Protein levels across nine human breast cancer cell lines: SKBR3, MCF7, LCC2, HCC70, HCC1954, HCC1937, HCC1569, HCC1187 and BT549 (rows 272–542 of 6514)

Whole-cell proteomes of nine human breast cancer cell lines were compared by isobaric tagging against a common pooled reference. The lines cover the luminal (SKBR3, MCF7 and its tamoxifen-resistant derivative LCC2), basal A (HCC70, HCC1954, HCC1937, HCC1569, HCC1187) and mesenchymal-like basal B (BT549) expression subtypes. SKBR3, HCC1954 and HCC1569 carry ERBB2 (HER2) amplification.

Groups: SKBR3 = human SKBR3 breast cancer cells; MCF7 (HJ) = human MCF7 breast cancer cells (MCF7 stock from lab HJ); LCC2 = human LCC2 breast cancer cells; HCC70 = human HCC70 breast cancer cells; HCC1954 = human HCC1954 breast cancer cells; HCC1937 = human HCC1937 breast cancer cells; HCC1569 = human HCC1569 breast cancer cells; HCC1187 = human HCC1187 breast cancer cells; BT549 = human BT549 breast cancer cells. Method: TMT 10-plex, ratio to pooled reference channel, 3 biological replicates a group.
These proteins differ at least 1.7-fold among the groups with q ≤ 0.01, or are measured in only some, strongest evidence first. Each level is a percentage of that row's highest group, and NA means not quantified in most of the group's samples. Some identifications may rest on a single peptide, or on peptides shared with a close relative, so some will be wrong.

Symbol	Accession	Protein name	SKBR3	MCF7 (HJ)	LCC2	HCC70	HCC1954	HCC1937	HCC1569	HCC1187	BT549
STAC2	Q6ZMT1	SH3 and cysteine-rich domain-containing protein 2	18	15	13	14	16	19	100	47	20
HNMT	P50135	Histamine N-methyltransferase	76	27	23	46	27	22	100	16	19
ADGRL2	O95490	Adhesion G protein-coupled receptor L2	26	20	17	66	19	26	21	100	83
CTSS	P25774	Cathepsin S	14	14	13	62	32	24	19	100	20
AFAP1L2	Q8N4X5	Actin filament-associated protein 1-like 2	14	14	15	49	17	32	13	100	21
P3H1	Q32P28	Prolyl 3-hydroxylase 1	18	24	19	29	31	28	53	29	100
DNAJB4	Q9UDY4	DnaJ homolog subfamily B member 4	25	13	13	22	16	26	30	25	100
ITGA4	P13612	Integrin alpha-4	13	11	11	17	19	13	42	14	100
IMPDH1	P20839	Inosine-5'-monophosphate dehydrogenase 1	100	25	35	37	37	25	40	29	19
ERRFI1	Q9UJM3	ERBB receptor feedback inhibitor 1	18	17	15	23	24	34	34	57	100
TLR7	Q9NYK1	Toll-like receptor 7	7	10	7	10	10	12	10	100	13
LGALS3	P17931	Galectin-3	20	100	18	58	35	42	26	21	29
KHDRBS3	O75525	KH domain-containing, RNA-binding, signal transduction-associated protein 3	17	15	12	31	16	20	38	100	22
CD44	P16070	CD44 antigen	16	20	16	29	37	45	55	20	100
MUC1	P15941	Mucin-1	17	30	20	100	23	21	15	14	17
ARHGAP6	O43182	Rho GTPase-activating protein 6	7	9	7	14	10	10	8	100	26
DSG3	P32926	Desmoglein-3	10	10	10	100	12	31	32	14	13
SLC39A8	Q9C0K1	Metal cation symporter ZIP8	10	14	16	20	17	30	19	13	100
SLC20A1	Q8WUM9	Sodium-dependent phosphate transporter 1	16	14	15	16	23	22	16	16	100
FGF2	P09038	Fibroblast growth factor 2	11	12	13	11	13	37	20	16	100
CADM1	Q9BY67	Cell adhesion molecule 1	27	15	13	11	12	14	100	34	17
PALM2	ENSG00000243444	paralemmin 2	17	11	9	18	62	22	100	20	16
SPOCK2	Q92563	Testican-2	8	7	7	10	8	100	10	16	9
DSC2	Q02487	Desmocollin-2	42	17	25	100	56	57	25	54	19
SLC2A6	Q9UGQ3	Solute carrier family 2, facilitated glucose transporter member 6	19	12	19	16	14	27	31	31	100
ITGBL1	O95965	Integrin beta-like protein 1	9	10	10	12	11	100	14	16	26
FBP2	O00757	Fructose-1,6-bisphosphatase isozyme 2	33	100	55	41	17	34	13	15	16
EPB41L2	O43491	Band 4.1-like protein 2	18	36	16	19	26	26	100	37	60
MAPK12	P53778	Mitogen-activated protein kinase 12	12	26	29	35	15	23	100	41	32
PALM3	A6NDB9	Paralemmin-3	12	41	40	45	18	44	32	100	32
PLCD1	P51178	1-phosphatidylinositol 4,5-bisphosphate phosphodiesterase delta-1	100	22	25	37	19	21	40	18	25
MAL2	Q969L2	Protein MAL2	100	22	23	44	40	48	14	22	15
VTCN1	Q7Z7D3	V-set domain-containing T-cell activation inhibitor 1	100	16	22	31	32	19	54	34	17
OSMR	Q99650	Oncostatin-M-specific receptor subunit beta	13	14	15	42	39	26	37	21	100
GUCY1A1	Q02108	Guanylate cyclase soluble subunit alpha-1	11	12	13	35	21	15	12	100	12
FBXL20	Q96IG2	F-box/LRR-repeat protein 20	100	18	24	18	24	27	22	14	21
BARX2	Q9UMQ3	Homeobox protein BarH-like 2	18	15	13	24	10	22	12	100	21
PPP1R14A	Q96A00	Protein phosphatase 1 regulatory subunit 14A	5	5	4	10	7	18	100	11	35
CMTM3	Q96MX0	CKLF-like MARVEL transmembrane domain-containing protein 3	6	10	13	34	24	38	41	48	100
GLYATL2	Q8WU03	Glycine N-acyltransferase-like protein 2	11	11	10	70	49	17	100	10	15
OAS2	P29728	2'-5'-oligoadenylate synthase 2	19	16	20	43	23	38	26	92	100
PTER	Q96BW5	N-acetyltaurine hydrolase	17	26	28	100	19	47	43	28	28
RAB5C	P51148	Ras-related protein Rab-5C	100	29	38	24	36	22	22	20	23
TP53INP2	Q8IXH6	Tumor protein p53-inducible nuclear protein 2	100	2	9	2	2	2	12	6	6
ANK1	P16157	Ankyrin-1	15	19	15	17	16	24	18	20	100
ALDH1L2	Q3SY69	Mitochondrial 10-formyltetrahydrofolate dehydrogenase	22	20	17	79	20	41	70	100	39
NRP1	O14786	Neuropilin-1	19	18	16	49	56	33	23	75	100
NAV2	Q8IVL1	Neuron navigator 2	13	12	10	15	19	15	14	100	18
SIX1	Q15475	Homeobox protein SIX1	13	18	22	16	18	23	33	100	63
RCN1	Q15293	Reticulocalbin-1	19	19	35	35	54	59	100	66	72
PDLIM2	Q96JY6	PDZ and LIM domain protein 2	42	15	19	18	18	26	15	100	9
PLCB1	Q9NQ66	1-phosphatidylinositol 4,5-bisphosphate phosphodiesterase beta-1	18	74	25	73	19	23	100	31	27
NIBAN1	Q9BZQ8	Protein Niban 1	14	15	16	56	15	39	17	20	100
ARHGAP29	Q52LW3	Rho GTPase-activating protein 29	25	16	19	52	56	100	25	47	28
GBP1	P32455	Guanylate-binding protein 1	19	19	18	56	61	59	27	100	79
ITGA6	P23229	Integrin alpha-6	15	19	15	30	31	100	22	24	53
FOXP1	Q9H334	Forkhead box protein P1	47	100	56	54	58	20	17	29	39
ZNF703	Q9H7S9	Zinc finger protein 703	14	100	90	21	19	12	13	12	14
CMBL	Q96DG6	Carboxymethylenebutenolidase homolog	16	74	40	31	23	27	100	18	24
MVP	Q14764	Major vault protein	37	27	21	100	58	43	25	25	87
DNMBP	Q6XZF7	Dynamin-binding protein	17	40	17	20	20	22	32	18	100
SOAT1	P35610	Sterol O-acyltransferase 1	18	24	25	48	50	56	66	81	100
UBE2L6	O14933	Ubiquitin/ISG15-conjugating enzyme E2 L6	14	13	26	37	25	54	27	100	34
LGALS9	O00182	Galectin-9	9	10	9	22	23	19	11	100	14
NFASC	O94856	Neurofascin	12	12	11	12	15	15	100	41	18
FSCN1	Q16658	Fascin	21	26	23	100	30	56	53	88	37
MAGEA6	P43360	Melanoma-associated antigen 6	100	10	18	10	76	9	12	9	11
PLAUR	Q03405	Urokinase plasminogen activator surface receptor	20	14	15	31	100	49	23	19	68
DEFB1	P60022	Beta-defensin 1	9	8	8	80	13	25	13	100	12
VGLL1	Q99990	Transcription cofactor vestigial-like protein 1	91	10	15	16	47	100	19	64	10
EPS8L2	Q9H6S3	Epidermal growth factor receptor kinase substrate 8-like protein 2	100	32	28	26	47	33	42	34	21
PTN	P21246	Pleiotrophin	10	11	10	15	9	14	24	92	100
ART3	Q13508	Ecto-ADP-ribosyltransferase 3	10	8	7	20	14	10	100	8	14
ZNF521	Q96K83	Zinc finger protein 521	7	10	9	11	12	12	100	12	15
KLK10	O43240	Kallikrein-10	10	12	9	15	18	100	15	24	9
OGFRL1	Q5TC84	Opioid growth factor receptor-like protein 1	21	22	37	30	15	24	100	21	90
CPVL	Q9H3G5	Probable serine carboxypeptidase CPVL	54	14	17	15	16	45	100	31	16
FHL2	Q14192	Four and a half LIM domains protein 2	36	19	20	38	100	59	33	33	36
NECAB1	Q8N987	N-terminal EF-hand calcium-binding protein 1	9	100	13	17	12	12	11	11	10
BCAM	P50895	Basal cell adhesion molecule	100	34	37	24	25	37	25	36	20
CTSZ	Q9UBR2	Cathepsin Z	63	17	19	43	100	38	30	16	16
TNFRSF10B	O14763	Tumor necrosis factor receptor superfamily member 10B	12	22	17	12	18	24	31	14	100
PODXL	O00592	Podocalyxin	15	19	14	17	16	100	17	54	15
CD82	P27701	CD82 antigen	32	14	17	61	23	35	21	100	45
CA8	P35219	Carbonic anhydrase-related protein	48	46	35	21	19	17	100	28	27
PRXL2A	Q9BRX8	Peroxiredoxin-like 2A	60	29	37	48	47	31	94	100	21
SERPINE1	P05121	Plasminogen activator inhibitor 1	10	9	9	10	13	18	11	11	100
DDX60L	Q5H9U9	Probable ATP-dependent RNA helicase DDX60-like	14	15	16	45	25	100	18	27	28
LIMCH1	Q9UPQ0	LIM and calponin homology domains-containing protein 1	32	17	16	48	33	37	31	100	20
RBP1	P09455	Retinol-binding protein 1	17	18	16	100	49	54	23	39	20
LAMC3	Q9Y6N6	Laminin subunit gamma-3	12	11	12	14	16	18	100	14	19
CLIP2	Q9UDT6	CAP-Gly domain-containing linker protein 2	17	16	13	19	24	21	28	100	20
IL1RAP	Q9NPH3	Interleukin-1 receptor accessory protein	28	21	21	47	36	73	36	25	100
PTGS2	P35354	Prostaglandin G/H synthase 2	15	12	13	22	40	51	100	17	49
AHNAK2	Q8IVF2	Protein AHNAK2	20	21	20	75	25	43	23	27	100
ITM2C	Q9NQX7	Integral membrane protein 2C	15	13	14	14	21	16	100	13	37
SEPTIN5	Q99719	Septin-5	23	34	17	16	17	18	100	93	24
SPART	Q8N0X7	Spartin	33	25	36	21	22	19	46	99	100
SLC16A3	O15427	Monocarboxylate transporter 4	100	24	33	35	44	41	41	19	25
USP32	Q8NFA0	Ubiquitin carboxyl-terminal hydrolase 32	19	100	69	28	27	24	22	24	25
SLC19A3	Q9BZV2	Thiamine transporter 2	42	10	12	14	15	54	100	30	63
ACSS1	Q9NUB1	Acetyl-coenzyme A synthetase 2-like, mitochondrial	13	20	26	13	13	14	100	13	16
LRP12	Q9Y561	Low-density lipoprotein receptor-related protein 12	15	17	18	17	18	19	40	22	100
TAP1	Q03518	Antigen peptide transporter 1	17	18	23	57	54	40	24	100	46
MACC1	Q6ZN28	Metastasis-associated in colon cancer protein 1	32	25	24	86	100	37	22	22	17
SLC27A6	Q9Y2P4	Long-chain fatty acid transport protein 6	37	15	18	12	13	13	100	18	16
STK17A	Q9UEE5	Serine/threonine-protein kinase 17A	16	17	16	49	36	31	18	35	100
ELOVL2	Q9NXB9	Very long chain fatty acid elongase 2	16	100	41	18	13	13	14	28	39
STMN3	Q9NZ72	Stathmin-3	14	25	14	17	13	17	16	17	100
EPG5	Q9HCE0	Ectopic P granules protein 5 homolog	23	24	24	28	25	21	27	35	100
ZNF608	Q9ULD9	Zinc finger protein 608	16	14	18	51	17	21	100	62	20
ANXA6	P08133	Annexin A6	100	23	56	20	22	23	48	60	37
TNFAIP2	Q03169	Tumor necrosis factor alpha-induced protein 2	27	24	20	100	23	55	24	99	28
ZC2HC1A	Q96GY0	Zinc finger C2HC domain-containing protein 1A	100	49	29	20	45	22	44	27	40
ADGRG2	Q8IZP9	Adhesion G-protein coupled receptor G2	9	8	10	11	11	13	100	9	17
ST14	Q9Y5Y6	Suppressor of tumorigenicity 14 protein	64	24	28	100	58	71	22	58	17
IRS4	O14654	Insulin receptor substrate 4	10	10	9	11	11	13	12	100	16
CSN3	P07498	Kappa-casein	3	4	3	4	5	7	5	100	8
LAMB3	Q13751	Laminin subunit beta-3	15	16	14	74	23	100	18	20	16
GATA2	P23769	Endothelial transcription factor GATA-2	100	36	20	40	20	25	10	9	16
LOX	P28300	Protein-lysine 6-oxidase	11	14	11	11	12	13	33	15	100
GALNT6	Q8NCL4	Polypeptide N-acetylgalactosaminyltransferase 6	100	30	98	72	45	35	22	24	18
SLC34A2	O95436	Sodium-dependent phosphate transport protein 2B	9	9	8	45	11	15	10	100	14
SMARCD3	Q6STE5	SWI/SNF-related matrix-associated actin-dependent regulator of chromatin subfamily D member 3	17	15	17	13	28	17	81	100	69
HSPA2	P54652	Heat shock-related 70 kDa protein 2	23	36	20	100	24	47	20	29	43
GALNT3	Q14435	Polypeptide N-acetylgalactosaminyltransferase 3	52	42	55	100	76	67	25	28	17
CCDC88A	Q3V6T2	Girdin	19	21	20	39	34	51	100	42	77
POLE4	Q9NR33	DNA polymerase epsilon subunit 4	34	100	52	37	38	31	27	21	28
TRIM3	O75382	Tripartite motif-containing protein 3	100	20	48	20	22	18	21	24	22
MSI1	O43347	RNA-binding protein Musashi homolog 1	8	14	33	7	11	14	12	100	11
SARG	Q9BW04	Specifically androgen-regulated gene protein	43	17	19	56	100	77	30	41	19
MARCKSL1	P49006	MARCKS-related protein	20	21	22	54	22	22	46	100	36
SYTL5	Q8TDW5	Synaptotagmin-like protein 5	15	100	28	30	13	14	11	12	11
MRAS	O14807	Ras-related protein M-Ras	14	14	17	17	32	25	100	62	29
MARCKS	ENSG00000155130	myristoylated alanine-rich protein kinase C substrate	21	29	21	53	40	36	26	100	51
ECI2	O75521	Enoyl-CoA delta isomerase 2	60	28	59	17	21	34	49	40	100
PALMD	Q9NP74	Palmdelphin	39	18	18	100	47	32	22	33	22
STARD3	Q14849	StAR-related lipid transfer protein 3	41	13	14	12	100	14	18	15	16
FAM171A1	Q5VUB5	Protein FAM171A1	17	15	13	18	17	23	30	100	78
SORCS2	Q96PQ0	VPS10 domain-containing receptor SorCS2	12	16	12	16	22	22	14	100	17
MACROH2A2	Q9P0M6	Core histone macro-H2A.2	20	38	36	25	25	31	38	100	19
COL17A1	Q9UMD9	Collagen alpha-1(XVII) chain	5	3	6	8	9	100	9	10	6
FAM83F	Q8NEG4	Protein FAM83F	24	26	17	84	53	43	100	52	24
TDRD12	Q587J7	Putative ATP-dependent RNA helicase TDRD12	12	11	11	13	15	29	13	100	14
ECHDC1	Q9NTX5	Ethylmalonyl-CoA decarboxylase	15	45	34	42	18	40	33	58	100
CAMK2B	Q13554	Calcium/calmodulin-dependent protein kinase type II subunit beta	10	13	11	10	10	12	11	100	12
EEIG2	Q5T8I3	EEIG family member 2	25	72	100	30	24	19	16	15	20
MICAL2	O94851	[F-actin]-monooxygenase MICAL2	100	28	22	30	56	40	25	27	82
STARD10	Q9Y365	START domain-containing protein 10	65	100	88	29	28	28	23	28	20
CMPK2	Q5EBM0	UMP-CMP kinase 2, mitochondrial	20	21	24	84	35	64	36	100	41
PLEKHG4B	Q96PX9	Pleckstrin homology domain-containing family G member 4B	21	10	10	11	11	15	14	100	23
PARP14	Q460N5	Protein mono-ADP-ribosyltransferase PARP14	23	27	44	72	57	71	46	100	88
EVA1B	Q9NVM1	Protein eva-1 homolog B	12	13	9	10	15	12	54	19	100
PARP9	Q8IXQ6	Protein mono-ADP-ribosyltransferase PARP9	20	22	42	100	49	50	47	50	52
COL1A2	P08123	Collagen alpha-2(I) chain	7	6	6	6	6	8	10	8	100
ATP2A3	Q93084	Sarcoplasmic/endoplasmic reticulum calcium ATPase 3	100	60	46	20	18	19	16	17	18
STEAP4	Q687X5	Metalloreductase STEAP4	12	10	10	60	100	18	18	51	12
NRG1	Q02297	Pro-neuregulin-1, membrane-bound isoform	6	4	6	9	8	26	8	11	100
DYSF	O75923	Dysferlin	18	16	14	100	16	49	16	19	16
RPS6KB1	P23443	Ribosomal protein S6 kinase beta-1	23	100	62	26	25	21	20	22	19
MARK1	Q9P0L2	Serine/threonine-protein kinase MARK1	21	15	22	16	16	21	42	100	36
SORBS1	Q9BX66	Sorbin and SH3 domain-containing protein 1	20	22	16	38	30	46	100	26	23
KRT19	P08727	Keratin, type I cytoskeletal 19	100	60	57	49	20	21	19	30	19
TNFRSF6B	O95407	Tumor necrosis factor receptor superfamily member 6B	9	9	9	9	9	10	12	10	100
APOL3	O95236	Apolipoprotein L3	16	13	15	100	24	52	16	37	30
ITGB1	P05556	Integrin beta-1	21	26	24	64	46	79	34	38	100
SYT5	O00445	Synaptotagmin-5	15	13	15	15	16	16	15	15	100
ARHGEF10L	Q9HCE6	Rho guanine nucleotide exchange factor 10-like protein	21	41	25	100	25	30	27	57	17
TUBB2A	Q13885	Tubulin beta-2A chain	19	27	16	42	40	28	26	100	52
DHRS9	Q9BPW9	Dehydrogenase/reductase SDR family member 9	15	13	14	23	100	48	20	15	13
NGFR	P08138	Tumor necrosis factor receptor superfamily member 16	8	10	11	8	11	28	22	100	16
GLI3	P10071	Transcriptional activator GLI3	19	25	17	42	18	23	42	100	36
AS3MT	Q9HBK9	Arsenite methyltransferase	18	23	18	18	19	45	100	83	31
CDH11	P55287	Cadherin-11	12	13	9	11	26	28	13	13	100
EPPK1	P58107	Epiplakin	100	63	65	34	29	37	24	50	22
TAX1BP1	Q86VP1	Tax1-binding protein 1	44	29	22	35	36	44	25	37	100
RASSF5	ENSG00000136653	Ras association (RalGDS/AF-6) domain family member 5	16	14	13	35	20	37	15	100	16
FBXO2	Q9UK22	F-box only protein 2	16	18	16	100	15	49	72	19	20
ERBB2	P04626	Receptor tyrosine-protein kinase erbB-2	100	19	25	22	70	22	71	25	24
JAK1	P23458	Tyrosine-protein kinase JAK1	24	27	21	45	30	26	27	25	100
TFAP2C	Q92754	Transcription factor AP-2 gamma	100	44	57	31	39	23	42	33	18
HSPB8	Q9UJY1	Heat shock protein beta-8	16	17	100	20	26	18	14	11	16
SHISA4	Q96DD7	Protein shisa-4	23	30	11	79	36	53	100	41	99
SLC8A1	P32418	Sodium/calcium exchanger 1	16	23	17	17	15	48	19	18	100
TFF1	P04155	Trefoil factor 1	5	22	100	7	13	5	5	5	6
ARHGEF10	O15013	Rho guanine nucleotide exchange factor 10	17	36	32	22	28	29	31	34	100
DUSP9	Q99956	Dual specificity protein phosphatase 9	16	17	20	15	17	23	100	28	21
FERMT1	Q9BQL6	Fermitin family homolog 1	19	19	21	32	85	100	46	43	35
NCAN	O14594	Neurocan core protein	7	8	8	8	9	10	100	8	12
PYGL	P06737	Glycogen phosphorylase, liver form	50	34	30	42	55	26	100	22	51
EPHX1	P07099	Epoxide hydrolase 1	52	26	24	100	40	80	54	50	32
COTL1	Q14019	Coactosin-like protein	27	25	24	71	82	100	66	42	58
PSAT1	Q9Y617	Phosphoserine aminotransferase	45	21	35	65	51	100	43	81	69
HPSE	Q9Y251	Heparanase	16	11	13	21	16	16	14	14	100
CPE	P16870	Carboxypeptidase E	31	14	15	26	15	16	100	14	19
TMOD2	Q9NZR1	Tropomodulin-2	13	18	52	16	22	17	100	20	23
CNN3	Q15417	Calponin-3	54	18	20	100	75	78	69	68	95
DSG2	Q14126	Desmoglein-2	37	31	30	100	48	43	32	43	21
OASL	Q15646	2'-5'-oligoadenylate synthase-like protein	13	13	13	31	15	100	18	31	25
PLXDC2	Q6UX71	Plexin domain-containing protein 2	16	35	14	23	14	19	13	100	20
SLC15A4	Q8N697	Solute carrier family 15 member 4	37	47	44	38	27	39	15	29	100
BCL2L15	Q5TBC7	Bcl-2-like protein 15	11	9	9	100	12	18	12	11	11
IFIT2	P09913	Interferon-induced protein with tetratricopeptide repeats 2	18	19	22	73	43	100	35	36	71
CDYL2	Q8N8U2	Chromodomain Y-like protein 2	28	35	100	14	44	11	14	12	15
S100A9	P06702	Protein S100-A9	61	18	20	68	100	43	41	33	22
TRPS1	Q9UHF7	Zinc finger transcription factor Trps1	100	41	58	32	24	24	96	26	39
WIPF1	O43516	WAS/WASL-interacting protein family member 1	28	100	8	13	4	4	63	15	7
SPARC	P09486	SPARC	23	17	17	23	21	31	51	25	100
CBR1	P16152	Carbonyl reductase [NADPH] 1	100	43	52	46	21	49	59	50	57
XAF1	Q6GPH4	XIAP-associated factor 1	11	11	13	15	11	29	21	100	31
CD274	Q9NZQ7	Programmed cell death 1 ligand 1	10	9	10	20	100	20	16	12	31
SEPTIN6	Q14141	Septin-6	97	21	30	75	53	55	41	100	55
TKFC	Q3LXA3	Triokinase/FMN cyclase	71	100	53	47	37	37	36	28	22
LMO7	Q8WWI1	LIM domain only protein 7	28	28	25	62	94	100	37	34	35
TCEA3	O75764	Transcription elongation factor A protein 3	16	13	36	100	14	24	74	12	16
PTK2B	Q14289	Protein-tyrosine kinase 2-beta	20	18	22	23	30	57	18	100	35
DPYD	Q12882	Dihydropyrimidine dehydrogenase [NADP(+)]	26	72	21	86	29	100	31	28	55
TPPP	O94811	Tubulin polymerization-promoting protein	13	17	14	100	54	23	15	27	16
CARD6	Q9BX69	Caspase recruitment domain-containing protein 6	18	13	14	100	49	47	18	21	18
H6PD	O95479	GDH/6PGL endoplasmic bifunctional protein	28	38	24	100	22	39	45	43	44
NOL4L	Q96MY1	Nucleolar protein 4-like	15	29	22	34	17	35	86	100	19
GAS2	O43903	Growth arrest-specific protein 2	15	14	13	16	16	18	100	13	19
SYNE2	Q8WXH0	Nesprin-2	42	73	58	100	45	44	35	23	45
APP	P05067	Amyloid-beta precursor protein	36	25	24	61	60	46	100	46	99
DPYSL2	Q16555	Dihydropyrimidinase-related protein 2	16	28	34	21	18	20	36	32	100
MAP7	Q14244	Ensconsin	69	61	100	43	61	53	31	36	20
IVD	P26440	Isovaleryl-CoA dehydrogenase, mitochondrial	100	58	47	33	22	40	23	35	27
ITGA2	P17301	Integrin alpha-2	20	23	32	59	57	100	27	37	19
CD74	P04233	HLA class II histocompatibility antigen gamma chain	18	18	16	100	17	47	22	18	17
FAS	P25445	Tumor necrosis factor receptor superfamily member 6	13	14	17	53	34	52	26	16	100
SP6	Q3SY56	Transcription factor Sp6	35	17	27	25	37	43	19	100	17
NPC2	P61916	NPC intracellular cholesterol transporter 2	24	20	27	32	62	41	43	100	31
RPS6KA5	O75582	Ribosomal protein S6 kinase alpha-5	100	33	53	36	26	22	32	27	25
SH3KBP1	Q96B97	SH3 domain-containing kinase-binding protein 1	21	21	22	39	89	69	100	23	42
SDC2	P34741	Syndecan-2	8	8	17	9	10	11	100	13	25
RFTN1	Q14699	Raftlin	16	24	41	18	14	28	16	24	100
CD109	Q6YHK3	CD109 antigen	22	24	26	65	28	100	70	25	51
TNFSF10	P50591	Tumor necrosis factor ligand superfamily member 10	7	11	7	100	22	20	9	32	7
SPINT1	O43278	Kunitz-type protease inhibitor 1	100	32	37	76	67	52	41	47	23
TRIP13	Q15645	Pachytene checkpoint protein 2 homolog	17	17	15	23	100	25	22	16	21
TMLHE	Q9NVH6	Trimethyllysine dioxygenase, mitochondrial	21	96	58	60	45	56	100	60	92
CORO1A	P31146	Coronin-1A	100	58	26	27	36	27	24	37	22
FKBP10	Q96AY3	Peptidyl-prolyl cis-trans isomerase FKBP10	68	23	67	62	28	57	33	26	100
HMOX1	P09601	Heme oxygenase 1	19	18	16	28	22	20	22	49	100
UBA7	P41226	Ubiquitin-like modifier-activating enzyme 7	20	18	18	100	22	50	30	71	25
SEMA3B	ENSG00000262015	sema domain, immunoglobulin domain (Ig), short basic domain, secreted, (semaphorin) 3B	100	28	34	24	24	40	64	18	22
ETS1	P14921	Protein C-ets-1	16	16	12	30	26	52	100	18	62
SQSTM1	Q13501	Sequestosome-1	25	19	26	20	26	95	21	28	100
CRABP2	P29373	Cellular retinoic acid-binding protein 2	41	81	76	89	48	50	23	100	22
LAMA4	Q16363	Laminin subunit alpha-4	15	16	14	19	14	78	21	22	100
RAB34	ENSG00000109113	RAB34, member RAS oncogene family	21	24	67	49	28	51	77	35	100
CAV2	P51636	Caveolin-2	11	13	11	38	50	55	17	13	100
PLS3	ENSG00000268767	plastin 3	60	23	49	60	100	62	48	55	81
LIPG	Q9Y5X9	Endothelial lipase	11	11	10	18	25	15	13	100	14
GLUL	P15104	Glutamine synthetase	83	22	22	100	21	36	36	36	23
GATA3	P23771	Trans-acting T-cell-specific transcription factor GATA-3	16	100	48	29	23	20	15	24	15
RIGI	O95786	Antiviral innate immune response receptor RIG-I	19	22	32	55	29	75	25	100	61
SMARCA1	P28370	SWI/SNF-related matrix-associated actin-dependent regulator of chromatin subfamily A member 1	25	17	35	41	21	23	64	28	100
JPH1	Q9HDC5	Junctophilin-1	100	23	41	19	20	27	53	32	21
SFN	P31947	14-3-3 protein sigma	25	42	28	100	82	82	27	25	24
CXADR	P78310	Coxsackievirus and adenovirus receptor	23	19	24	100	42	33	35	48	98
CBS	P35520	Cystathionine beta-synthase	22	36	55	33	40	34	82	100	35
CLIC3	O95833	Chloride intracellular channel protein 3	100	73	38	32	36	32	22	21	21
CASP10	Q92851	Caspase-10	15	14	13	100	69	65	17	19	14
ZNF532	Q9HCE3	Zinc finger protein 532	18	18	16	55	47	24	100	27	82
SUSD5	O60279	Sushi domain-containing protein 5	15	15	14	18	18	19	85	31	100
TRIM2	Q9C040	Tripartite motif-containing protein 2	16	15	15	28	25	35	100	15	24
GALNT17	Q6IS24	Polypeptide N-acetylgalactosaminyltransferase 17	100	14	20	11	14	12	13	13	12
SCARB1	Q8WTV0	Scavenger receptor class B member 1	40	31	34	21	21	25	100	25	39
GLS	O94925	Glutaminase kidney isoform, mitochondrial	22	20	23	33	26	42	100	31	37
DENND3	A2RUS2	DENN domain-containing protein 3	15	24	17	34	21	100	32	32	37